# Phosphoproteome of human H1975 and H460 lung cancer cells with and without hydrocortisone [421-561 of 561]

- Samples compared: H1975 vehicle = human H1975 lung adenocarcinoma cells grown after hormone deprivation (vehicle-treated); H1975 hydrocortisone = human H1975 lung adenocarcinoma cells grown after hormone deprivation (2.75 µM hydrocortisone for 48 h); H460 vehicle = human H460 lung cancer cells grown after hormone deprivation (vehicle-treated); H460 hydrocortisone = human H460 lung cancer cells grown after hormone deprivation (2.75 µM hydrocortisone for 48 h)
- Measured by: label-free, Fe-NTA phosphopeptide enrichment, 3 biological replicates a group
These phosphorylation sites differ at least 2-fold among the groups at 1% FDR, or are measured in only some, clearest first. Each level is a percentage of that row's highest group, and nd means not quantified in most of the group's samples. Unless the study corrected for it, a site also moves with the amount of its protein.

- ANXA2 S2, Annexin A2 [P07355]: H1975 vehicle = 100, H1975 hydrocortisone = 96, H460 vehicle = 24, H460 hydrocortisone = 34
- JMJD1C S1185, Probable JmjC domain-containing histone demethylation protein 2C [Q15652]: H1975 vehicle = 100, H1975 hydrocortisone = 76, H460 vehicle = 24, H460 hydrocortisone = 36
- MAP4 S941, Microtubule-associated protein 4 [P27816]: H1975 vehicle = 100, H1975 hydrocortisone = 78, H460 vehicle = 27, H460 hydrocortisone = 34
- ZC3H11A S171, Zinc finger CCCH domain-containing protein 11A [O75152]: H1975 vehicle = 29, H1975 hydrocortisone = 30, H460 vehicle = 100, H460 hydrocortisone = 96
- ATP2B1 S1155, Plasma membrane calcium-transporting ATPase 1 [P20020]: H1975 vehicle = 28, H1975 hydrocortisone = 34, H460 vehicle = 100, H460 hydrocortisone = 68
- VIM S39, Vimentin [P08670]: H1975 vehicle = 100, H1975 hydrocortisone = 86, H460 vehicle = 26, H460 hydrocortisone = 40
- NES S680, Nestin [P48681]: H1975 vehicle = 100, H1975 hydrocortisone = 79, H460 vehicle = 37, H460 hydrocortisone = 27
- CTTN T401, Src substrate cortactin [Q14247]: H1975 vehicle = 100, H1975 hydrocortisone = 71, H460 vehicle = 25, H460 hydrocortisone = 50
- TPD52L2 S12, Tumor protein D54 [O43399]: H1975 vehicle = 100, H1975 hydrocortisone = 77, H460 vehicle = 33, H460 hydrocortisone = 28
- DNTTIP2 T87, Deoxynucleotidyltransferase terminal-interacting protein 2 [Q5QJE6]: H1975 vehicle = 24, H1975 hydrocortisone = nd, H460 vehicle = 100, H460 hydrocortisone = 63
- SRRM2 T2289, Serine/arginine repetitive matrix protein 2 [Q9UQ35]: H1975 vehicle = 76, H1975 hydrocortisone = 100, H460 vehicle = 27, H460 hydrocortisone = 27
- SPECC1 S914, Cytospin-B [Q5M775]: H1975 vehicle = 72, H1975 hydrocortisone = 100, H460 vehicle = 28, H460 hydrocortisone = 29
- MAP4 S636, Microtubule-associated protein 4 [P27816]: H1975 vehicle = 100, H1975 hydrocortisone = 90, H460 vehicle = 35, H460 hydrocortisone = 27
- CHD8 S1995, Chromodomain-helicase-DNA-binding protein 8 [Q9HCK8]: H1975 vehicle = 26, H1975 hydrocortisone = 28, H460 vehicle = 82, H460 hydrocortisone = 100
- DNTTIP2 S148, Deoxynucleotidyltransferase terminal-interacting protein 2 [Q5QJE6]: H1975 vehicle = 26, H1975 hydrocortisone = 38, H460 vehicle = 100, H460 hydrocortisone = 86
- DSG2 S680, Desmoglein-2 [Q14126]: H1975 vehicle = 100, H1975 hydrocortisone = 78, H460 vehicle = 32, H460 hydrocortisone = 26
- PHF8 S857, Histone lysine demethylase PHF8 [Q9UPP1]: H1975 vehicle = 31, H1975 hydrocortisone = 25, H460 vehicle = 100, H460 hydrocortisone = 70
- LAMTOR1 S98, Ragulator complex protein LAMTOR1 [Q6IAA8]: H1975 vehicle = 98, H1975 hydrocortisone = 100, H460 vehicle = nd, H460 hydrocortisone = 27
- CDK1 T161, Cyclin-dependent kinase 1 [P06493]: H1975 vehicle = 66, H1975 hydrocortisone = 100, H460 vehicle = 26, H460 hydrocortisone = 28
- ERBIN S857, Erbin [Q96RT1]: H1975 vehicle = 100, H1975 hydrocortisone = 78, H460 vehicle = 42, H460 hydrocortisone = 27
- HMGA1 T53, High mobility group protein HMG-I/HMG-Y [P17096]: H1975 vehicle = 93, H1975 hydrocortisone = 100, H460 vehicle = 35, H460 hydrocortisone = 26
- VIM S459, Vimentin [P08670]: H1975 vehicle = 100, H1975 hydrocortisone = 78, H460 vehicle = 27, H460 hydrocortisone = 35
- SPTY2D1 S470, Protein SPT2 homolog [Q68D10]: H1975 vehicle = 81, H1975 hydrocortisone = 100, H460 vehicle = 40, H460 hydrocortisone = 27
- ZNRF2 S135, E3 ubiquitin-protein ligase ZNRF2 [Q8NHG8]: H1975 vehicle = 100, H1975 hydrocortisone = 85, H460 vehicle = nd, H460 hydrocortisone = 29
- ARAP1 S229, Arf-GAP with Rho-GAP domain, ANK repeat and PH domain-containing protein 1 [Q96P48]: H1975 vehicle = 100, H1975 hydrocortisone = 87, H460 vehicle = 31, H460 hydrocortisone = 30
- CARHSP1 S30, Calcium-regulated heat-stable protein 1 [Q9Y2V2]: H1975 vehicle = 100, H1975 hydrocortisone = 93, H460 vehicle = 31, H460 hydrocortisone = 36
- ABL2 S936, Tyrosine-protein kinase ABL2 [P42684]: H1975 vehicle = 37, H1975 hydrocortisone = 26, H460 vehicle = 100, H460 hydrocortisone = 86
- TJP2 T933, Tight junction protein 2 [Q9UDY2]: H1975 vehicle = 100, H1975 hydrocortisone = 72, H460 vehicle = 27, H460 hydrocortisone = nd
- SCRIB S835, Protein scribble homolog [Q14160]: H1975 vehicle = 38, H1975 hydrocortisone = 32, H460 vehicle = 100, H460 hydrocortisone = 87
- RPRD1A S156, Regulation of nuclear pre-mRNA domain-containing protein 1A [Q96P16]: H1975 vehicle = 34, H1975 hydrocortisone = 32, H460 vehicle = 100, H460 hydrocortisone = 68
- SYNPO S833, Synaptopodin [Q8N3V7]: H1975 vehicle = 35, H1975 hydrocortisone = 28, H460 vehicle = 92, H460 hydrocortisone = 100
- VIM S325, Vimentin [P08670]: H1975 vehicle = 100, H1975 hydrocortisone = 80, H460 vehicle = 32, H460 hydrocortisone = 38
- TMEM51 S115, Transmembrane protein 51 [Q9NW97]: H1975 vehicle = 100, H1975 hydrocortisone = 66, H460 vehicle = 36, H460 hydrocortisone = 31
- LRRFIP1 S768, Leucine-rich repeat flightless-interacting protein 1 [Q32MZ4]: H1975 vehicle = 85, H1975 hydrocortisone = 100, H460 vehicle = 32, H460 hydrocortisone = 37
- RPLP2 S79, Large ribosomal subunit protein P2 [P05387]: H1975 vehicle = 37, H1975 hydrocortisone = 31, H460 vehicle = 98, H460 hydrocortisone = 100
- CAAP1 S203, Caspase activity and apoptosis inhibitor 1 [Q9H8G2]: H1975 vehicle = 44, H1975 hydrocortisone = 30, H460 vehicle = 100, H460 hydrocortisone = 92
- MICAL3 S1649, [F-actin]-monooxygenase MICAL3 [Q7RTP6]: H1975 vehicle = 79, H1975 hydrocortisone = 100, H460 vehicle = 29, H460 hydrocortisone = 29
- NUP133 S50, Nuclear pore complex protein Nup133 [Q8WUM0]: H1975 vehicle = 100, H1975 hydrocortisone = 85, H460 vehicle = 42, H460 hydrocortisone = 30
- PHF2 S539, Lysine-specific demethylase PHF2 [O75151]: H1975 vehicle = 34, H1975 hydrocortisone = 42, H460 vehicle = 100, H460 hydrocortisone = 89
- MAP2K2 S295, Dual specificity mitogen-activated protein kinase kinase 2 [P36507]: H1975 vehicle = 82, H1975 hydrocortisone = 100, H460 vehicle = 29, H460 hydrocortisone = 35
- FAM83H S925, Protein FAM83H [Q6ZRV2]: H1975 vehicle = 100, H1975 hydrocortisone = 79, H460 vehicle = 31, H460 hydrocortisone = 33
- HDGFL3 S121 and/or S122, Hepatoma-derived growth factor-related protein 3 [Q9Y3E1]: H1975 vehicle = 28, H1975 hydrocortisone = nd, H460 vehicle = 93, H460 hydrocortisone = 100
- TRIM24 S1025 and/or S1028, Transcription intermediary factor 1-alpha [O15164]: H1975 vehicle = 100, H1975 hydrocortisone = 79, H460 vehicle = 34, H460 hydrocortisone = 35
- MATR3 S9, Matrin-3 [P43243]: H1975 vehicle = 33, H1975 hydrocortisone = 28, H460 vehicle = 100, H460 hydrocortisone = 95
- AKAP17A S537, A-kinase anchor protein 17A [Q02040]: H1975 vehicle = 34, H1975 hydrocortisone = 38, H460 vehicle = 97, H460 hydrocortisone = 100
- RFC1 S69, Replication factor C subunit 1 [P35251]: H1975 vehicle = 34, H1975 hydrocortisone = 35, H460 vehicle = 99, H460 hydrocortisone = 100
- FGD1 S116, FYVE, RhoGEF and PH domain-containing protein 1 [P98174]: H1975 vehicle = 44, H1975 hydrocortisone = 28, H460 vehicle = 80, H460 hydrocortisone = 100
- ADAM9 T761, Disintegrin and metalloproteinase domain-containing protein 9 [Q13443]: H1975 vehicle = 100, H1975 hydrocortisone = 82, H460 vehicle = 30, H460 hydrocortisone = 43
- KRT18 S399, Keratin, type I cytoskeletal 18 [P05783]: H1975 vehicle = 100, H1975 hydrocortisone = 58, H460 vehicle = nd, H460 hydrocortisone = 28
- SRSF9 S216, Serine/arginine-rich splicing factor 9 [Q13242]: H1975 vehicle = 47, H1975 hydrocortisone = 30, H460 vehicle = 100, H460 hydrocortisone = 81
- RRBP1 S615, Ribosome-binding protein 1 [Q9P2E9]: H1975 vehicle = 100, H1975 hydrocortisone = 89, H460 vehicle = 31, H460 hydrocortisone = 32
- PAK4 T207, Serine/threonine-protein kinase PAK 4 [O96013]: H1975 vehicle = 100, H1975 hydrocortisone = 96, H460 vehicle = 31, H460 hydrocortisone = 46
- VIPAS39 S121, Spermatogenesis-defective protein 39 homolog [Q9H9C1]: H1975 vehicle = 100, H1975 hydrocortisone = 95, H460 vehicle = 41, H460 hydrocortisone = 28
- RREB1 S1219, Ras-responsive element-binding protein 1 [Q92766]: H1975 vehicle = 58, H1975 hydrocortisone = 28, H460 vehicle = 100, H460 hydrocortisone = 85
- GTF2I T558, General transcription factor II-I [P78347]: H1975 vehicle = 75, H1975 hydrocortisone = 100, H460 vehicle = 32, H460 hydrocortisone = 30
- ZC3H13 S318 and/or S325, Zinc finger CCCH domain-containing protein 13 [Q5T200]: H1975 vehicle = 30, H1975 hydrocortisone = 33, H460 vehicle = 100, H460 hydrocortisone = 93
- CLIP2 S923, CAP-Gly domain-containing linker protein 2 [Q9UDT6]: H1975 vehicle = 100, H1975 hydrocortisone = 72, H460 vehicle = 29, H460 hydrocortisone = 43
- SCAF11 S608, Protein SCAF11 [Q99590]: H1975 vehicle = 37, H1975 hydrocortisone = 28, H460 vehicle = 100, H460 hydrocortisone = 85
- MARK3 S419, MAP/microtubule affinity-regulating kinase 3 [P27448]: H1975 vehicle = 100, H1975 hydrocortisone = 99, H460 vehicle = 33, H460 hydrocortisone = 30
- HUWE1 S1907, E3 ubiquitin-protein ligase HUWE1 [Q7Z6Z7]: H1975 vehicle = 100, H1975 hydrocortisone = 95, H460 vehicle = 30, H460 hydrocortisone = 40
- HDAC4 S565, Histone deacetylase 4 [P56524]: H1975 vehicle = 34, H1975 hydrocortisone = 42, H460 vehicle = 78, H460 hydrocortisone = 100
- TNKS1BP1 S672, 182 kDa tankyrase-1-binding protein [Q9C0C2]: H1975 vehicle = 100, H1975 hydrocortisone = 86, H460 vehicle = 34, H460 hydrocortisone = 34
- ITPRID2 S668, Protein ITPRID2 [P28290]: H1975 vehicle = 41, H1975 hydrocortisone = 34, H460 vehicle = 100, H460 hydrocortisone = 70
- UTP14A S29, U3 small nucleolar RNA-associated protein 14 homolog A [Q9BVJ6]: H1975 vehicle = 41, H1975 hydrocortisone = 35, H460 vehicle = 99, H460 hydrocortisone = 100
- RIF1 S1688, Telomere-associated protein RIF1 [Q5UIP0]: H1975 vehicle = 31, H1975 hydrocortisone = 30, H460 vehicle = 100, H460 hydrocortisone = 86
- ZC3H13 S265, Zinc finger CCCH domain-containing protein 13 [Q5T200]: H1975 vehicle = 38, H1975 hydrocortisone = 30, H460 vehicle = 100, H460 hydrocortisone = 77
- ATAD2B S318, ATPase family AAA domain-containing protein 2B [Q9ULI0]: H1975 vehicle = 29, H1975 hydrocortisone = 34, H460 vehicle = 90, H460 hydrocortisone = 100
- PDLIM5 S111, PDZ and LIM domain protein 5 [Q96HC4]: H1975 vehicle = 32, H1975 hydrocortisone = 33, H460 vehicle = 96, H460 hydrocortisone = 100
- BCL9 S278, B-cell CLL/lymphoma 9 protein [O00512]: H1975 vehicle = 37, H1975 hydrocortisone = 30, H460 vehicle = 100, H460 hydrocortisone = 92
- RAF1 S259, RAF proto-oncogene serine/threonine-protein kinase [P04049]: H1975 vehicle = 75, H1975 hydrocortisone = 100, H460 vehicle = 35, H460 hydrocortisone = 30
- TNS3 S1441, Tensin-3 [Q68CZ2]: H1975 vehicle = 95, H1975 hydrocortisone = 100, H460 vehicle = 31, H460 hydrocortisone = 45
- CAST S575, Calpastatin [P20810]: H1975 vehicle = 31, H1975 hydrocortisone = nd, H460 vehicle = 88, H460 hydrocortisone = 100
- PAK2 S141, Serine/threonine-protein kinase PAK 2 [Q13177]: H1975 vehicle = 100, H1975 hydrocortisone = 96, H460 vehicle = 32, H460 hydrocortisone = 34
- LMNA S22, Prelamin-A/C [P02545]: H1975 vehicle = nd, H1975 hydrocortisone = 100, H460 vehicle = 36, H460 hydrocortisone = 30
- SCNM1 S183, Sodium channel modifier 1 [Q9BWG6]: H1975 vehicle = 30, H1975 hydrocortisone = 32, H460 vehicle = 100, H460 hydrocortisone = 75
- MFAP1 S118, Microfibrillar-associated protein 1 [P55081]: H1975 vehicle = 57, H1975 hydrocortisone = 31, H460 vehicle = 100, H460 hydrocortisone = 86
- GTPBP1 S44 and/or S47, GTP-binding protein 1 [O00178]: H1975 vehicle = 100, H1975 hydrocortisone = 88, H460 vehicle = 35, H460 hydrocortisone = 31
- TRIM24 S660, Transcription intermediary factor 1-alpha [O15164]: H1975 vehicle = 99, H1975 hydrocortisone = 100, H460 vehicle = 36, H460 hydrocortisone = 34
- SMIM13 S58, Small integral membrane protein 13 [P0DJ93]: H1975 vehicle = 35, H1975 hydrocortisone = 33, H460 vehicle = 100, H460 hydrocortisone = 83
- AHNAK S4903, Neuroblast differentiation-associated protein AHNAK [Q09666]: H1975 vehicle = 76, H1975 hydrocortisone = 100, H460 vehicle = 32, H460 hydrocortisone = 39
- SEC24B S1224, Protein transport protein Sec24B [O95487]: H1975 vehicle = 32, H1975 hydrocortisone = 38, H460 vehicle = 99, H460 hydrocortisone = 100
- ZC3H13 T263, Zinc finger CCCH domain-containing protein 13 [Q5T200]: H1975 vehicle = 39, H1975 hydrocortisone = 31, H460 vehicle = 100, H460 hydrocortisone = 80
- CBX8 S110, Chromobox protein homolog 8 [Q9HC52]: H1975 vehicle = 34, H1975 hydrocortisone = 38, H460 vehicle = 100, H460 hydrocortisone = 83
- CHMP3 S200, Charged multivesicular body protein 3 [Q9Y3E7]: H1975 vehicle = 100, H1975 hydrocortisone = 78, H460 vehicle = 31, H460 hydrocortisone = 40
- FAM83H S914, Protein FAM83H [Q6ZRV2]: H1975 vehicle = 94, H1975 hydrocortisone = 100, H460 vehicle = 36, H460 hydrocortisone = 42
- STAG1 S24, Cohesin subunit SA-1 [Q8WVM7]: H1975 vehicle = 100, H1975 hydrocortisone = 92, H460 vehicle = 33, H460 hydrocortisone = 32
- OSMR S826, Oncostatin-M-specific receptor subunit beta [Q99650]: H1975 vehicle = 100, H1975 hydrocortisone = 99, H460 vehicle = 41, H460 hydrocortisone = 38
- UTP20 S2601, Small subunit processome component 20 homolog [O75691]: H1975 vehicle = nd, H1975 hydrocortisone = 32, H460 vehicle = 100, H460 hydrocortisone = 91
- MDC1 S1775, Mediator of DNA damage checkpoint protein 1 [Q14676]: H1975 vehicle = 100, H1975 hydrocortisone = 85, H460 vehicle = 34, H460 hydrocortisone = 40
- SRGAP1 S835, SLIT-ROBO Rho GTPase-activating protein 1 [Q7Z6B7]: H1975 vehicle = 100, H1975 hydrocortisone = 96, H460 vehicle = 32, H460 hydrocortisone = 37
- PBK S59, Lymphokine-activated killer T-cell-originated protein kinase [Q96KB5]: H1975 vehicle = 100, H1975 hydrocortisone = 89, H460 vehicle = 37, H460 hydrocortisone = 38
- CHD8 S2519, Chromodomain-helicase-DNA-binding protein 8 [Q9HCK8]: H1975 vehicle = 43, H1975 hydrocortisone = 37, H460 vehicle = 100, H460 hydrocortisone = 93
- NCL S145, Nucleolin [P19338]: H1975 vehicle = 43, H1975 hydrocortisone = 34, H460 vehicle = 78, H460 hydrocortisone = 100
- SPAG9 S730, C-Jun-amino-terminal kinase-interacting protein 4 [O60271]: H1975 vehicle = 100, H1975 hydrocortisone = 100, H460 vehicle = 33, H460 hydrocortisone = 39
- MGA S924, MAX gene-associated protein [Q8IWI9]: H1975 vehicle = 95, H1975 hydrocortisone = 100, H460 vehicle = 38, H460 hydrocortisone = 32
- WDR62 S33, WD repeat-containing protein 62 [O43379]: H1975 vehicle = 33, H1975 hydrocortisone = 37, H460 vehicle = 81, H460 hydrocortisone = 100
- FNBP4 T517, Formin-binding protein 4 [Q8N3X1]: H1975 vehicle = 34, H1975 hydrocortisone = nd, H460 vehicle = 95, H460 hydrocortisone = 100
- HNRNPU S59, Heterogeneous nuclear ribonucleoprotein U [Q00839]: H1975 vehicle = 35, H1975 hydrocortisone = 34, H460 vehicle = 100, H460 hydrocortisone = 58
- CHAMP1 S476, Chromosome alignment-maintaining phosphoprotein 1 [Q96JM3]: H1975 vehicle = 33, H1975 hydrocortisone = 34, H460 vehicle = 100, H460 hydrocortisone = 73
- NHSL3 S545, NHS-like protein 3 [Q9P206]: H1975 vehicle = 100, H1975 hydrocortisone = 80, H460 vehicle = 43, H460 hydrocortisone = 37
- DDX41 S23, Probable ATP-dependent RNA helicase DDX41 [Q9UJV9]: H1975 vehicle = 45, H1975 hydrocortisone = 33, H460 vehicle = 100, H460 hydrocortisone = 82
- SCAF11 S338, Protein SCAF11 [Q99590]: H1975 vehicle = 41, H1975 hydrocortisone = 37, H460 vehicle = 98, H460 hydrocortisone = 100
- SYNPO S263, Synaptopodin [Q8N3V7]: H1975 vehicle = 51, H1975 hydrocortisone = 35, H460 vehicle = 100, H460 hydrocortisone = 94
- AKT1S1 T246, Proline-rich AKT1 substrate 1 [Q96B36]: H1975 vehicle = 100, H1975 hydrocortisone = 87, H460 vehicle = 35, H460 hydrocortisone = 44
- MBD3 S85, Methyl-CpG-binding domain protein 3 [O95983]: H1975 vehicle = 100, H1975 hydrocortisone = 92, H460 vehicle = 41, H460 hydrocortisone = 33
- SRGAP1 S932, SLIT-ROBO Rho GTPase-activating protein 1 [Q7Z6B7]: H1975 vehicle = 100, H1975 hydrocortisone = 95, H460 vehicle = 35, H460 hydrocortisone = 34
- RPL17 S142, Large ribosomal subunit protein uL22 [P18621]: H1975 vehicle = 41, H1975 hydrocortisone = 35, H460 vehicle = 93, H460 hydrocortisone = 100
- NCOR2 S2046, Nuclear receptor corepressor 2 [Q9Y618]: H1975 vehicle = 62, H1975 hydrocortisone = 35, H460 vehicle = 91, H460 hydrocortisone = 100
- CEP170 S466, Centrosomal protein of 170 kDa [Q5SW79]: H1975 vehicle = 100, H1975 hydrocortisone = 98, H460 vehicle = 38, H460 hydrocortisone = 34
- DENR S73, Density-regulated protein [O43583]: H1975 vehicle = 97, H1975 hydrocortisone = 100, H460 vehicle = 36, H460 hydrocortisone = 47
- SCRIB S1448, Protein scribble homolog [Q14160]: H1975 vehicle = 51, H1975 hydrocortisone = 37, H460 vehicle = 100, H460 hydrocortisone = 93
- PHLDB2 T550, Pleckstrin homology-like domain family B member 2 [Q86SQ0]: H1975 vehicle = 100, H1975 hydrocortisone = 95, H460 vehicle = nd, H460 hydrocortisone = 34
- ANXA1 S37, Annexin A1 [P04083]: H1975 vehicle = 100, H1975 hydrocortisone = 74, H460 vehicle = 36, H460 hydrocortisone = 36
- RBM34 S28, RNA-binding protein 34 [P42696]: H1975 vehicle = 35, H1975 hydrocortisone = 45, H460 vehicle = 85, H460 hydrocortisone = 100
- PAK2 S2, Serine/threonine-protein kinase PAK 2 [Q13177]: H1975 vehicle = 100, H1975 hydrocortisone = 95, H460 vehicle = 37, H460 hydrocortisone = 38
- TOR1AIP1 S157, Torsin-1A-interacting protein 1 [Q5JTV8]: H1975 vehicle = 51, H1975 hydrocortisone = 38, H460 vehicle = 100, H460 hydrocortisone = 87
- GPRC5A S345, Retinoic acid-induced protein 3 [Q8NFJ5]: H1975 vehicle = 43, H1975 hydrocortisone = 36, H460 vehicle = 100, H460 hydrocortisone = 51
- BACC1 S110, BPTF-associated chromatin complex component 1 [Q8IXM2]: H1975 vehicle = 100, H1975 hydrocortisone = 89, H460 vehicle = 41, H460 hydrocortisone = 37
- KNOP1 T310, Lysine-rich nucleolar protein 1 [Q1ED39]: H1975 vehicle = 43, H1975 hydrocortisone = 36, H460 vehicle = 100, H460 hydrocortisone = 80
- MAP1B T1282, Microtubule-associated protein 1B [P46821]: H1975 vehicle = 39, H1975 hydrocortisone = 41, H460 vehicle = 100, H460 hydrocortisone = 100
- HABP4 S108, Intracellular hyaluronan-binding protein 4 [Q5JVS0]: H1975 vehicle = 100, H1975 hydrocortisone = 84, H460 vehicle = 41, H460 hydrocortisone = 39
- RUNX1 S212, Runt-related transcription factor 1 [Q01196]: H1975 vehicle = 100, H1975 hydrocortisone = 99, H460 vehicle = 37, H460 hydrocortisone = 39
- UTP14A S31, U3 small nucleolar RNA-associated protein 14 homolog A [Q9BVJ6]: H1975 vehicle = 47, H1975 hydrocortisone = 40, H460 vehicle = 100, H460 hydrocortisone = 95
- TNRC18 S1136, Trinucleotide repeat-containing gene 18 protein [O15417]: H1975 vehicle = 39, H1975 hydrocortisone = 39, H460 vehicle = 100, H460 hydrocortisone = 94
- SLAIN2 S63, SLAIN motif-containing protein 2 [Q9P270]: H1975 vehicle = 42, H1975 hydrocortisone = 38, H460 vehicle = 100, H460 hydrocortisone = 94
- KIF11 T926, Kinesin-like protein KIF11 [P52732]: H1975 vehicle = 100, H1975 hydrocortisone = 99, H460 vehicle = 48, H460 hydrocortisone = 37
- SHB S310, SH2 domain-containing adapter protein B [Q15464]: H1975 vehicle = 100, H1975 hydrocortisone = 95, H460 vehicle = 38, H460 hydrocortisone = nd
- ATRIP S239, ATR-interacting protein [Q8WXE1]: H1975 vehicle = 76, H1975 hydrocortisone = 100, H460 vehicle = 41, H460 hydrocortisone = 38
- SIPA1L1 S1711, Signal-induced proliferation-associated 1-like protein 1 [O43166]: H1975 vehicle = 100, H1975 hydrocortisone = 72, H460 vehicle = 38, H460 hydrocortisone = nd
- ZNF768 S83, Zinc finger protein 768 [Q9H5H4]: H1975 vehicle = 39, H1975 hydrocortisone = 42, H460 vehicle = 100, H460 hydrocortisone = 88
- CENPF S1726, Centromere protein F [P49454]: H1975 vehicle = 49, H1975 hydrocortisone = 40, H460 vehicle = 95, H460 hydrocortisone = 100
- R3HDM2 S349, R3H domain-containing protein 2 [Q9Y2K5]: H1975 vehicle = 100, H1975 hydrocortisone = 89, H460 vehicle = 41, H460 hydrocortisone = 51
- CARHSP1 S41, Calcium-regulated heat-stable protein 1 [Q9Y2V2]: H1975 vehicle = 100, H1975 hydrocortisone = 97, H460 vehicle = 40, H460 hydrocortisone = 47
- PHLDB1 S518, Pleckstrin homology-like domain family B member 1 [Q86UU1]: H1975 vehicle = 100, H1975 hydrocortisone = 77, H460 vehicle = 42, H460 hydrocortisone = 40
- CARHSP1 S32, Calcium-regulated heat-stable protein 1 [Q9Y2V2]: H1975 vehicle = 100, H1975 hydrocortisone = 95, H460 vehicle = 41, H460 hydrocortisone = 45
- TOR1AIP1 S156, Torsin-1A-interacting protein 1 [Q5JTV8]: H1975 vehicle = 51, H1975 hydrocortisone = 42, H460 vehicle = 100, H460 hydrocortisone = 86
- PHLDB1 S520, Pleckstrin homology-like domain family B member 1 [Q86UU1]: H1975 vehicle = 100, H1975 hydrocortisone = 77, H460 vehicle = 42, H460 hydrocortisone = 46
- CDC16 S560, Cell division cycle protein 16 homolog [Q13042]: H1975 vehicle = 44, H1975 hydrocortisone = 48, H460 vehicle = 100, H460 hydrocortisone = 90
- DLG5 S1000, Disks large homolog 5 [Q8TDM6]: H1975 vehicle = 46, H1975 hydrocortisone = 46, H460 vehicle = 93, H460 hydrocortisone = 100
- IRF2BP1 S186, Interferon regulatory factor 2-binding protein 1 [Q8IU81]: H1975 vehicle = 46, H1975 hydrocortisone = 57, H460 vehicle = 95, H460 hydrocortisone = 100
- JUN S243, Transcription factor Jun [P05412]: H1975 vehicle = 100, H1975 hydrocortisone = 49, H460 vehicle = nd, H460 hydrocortisone = nd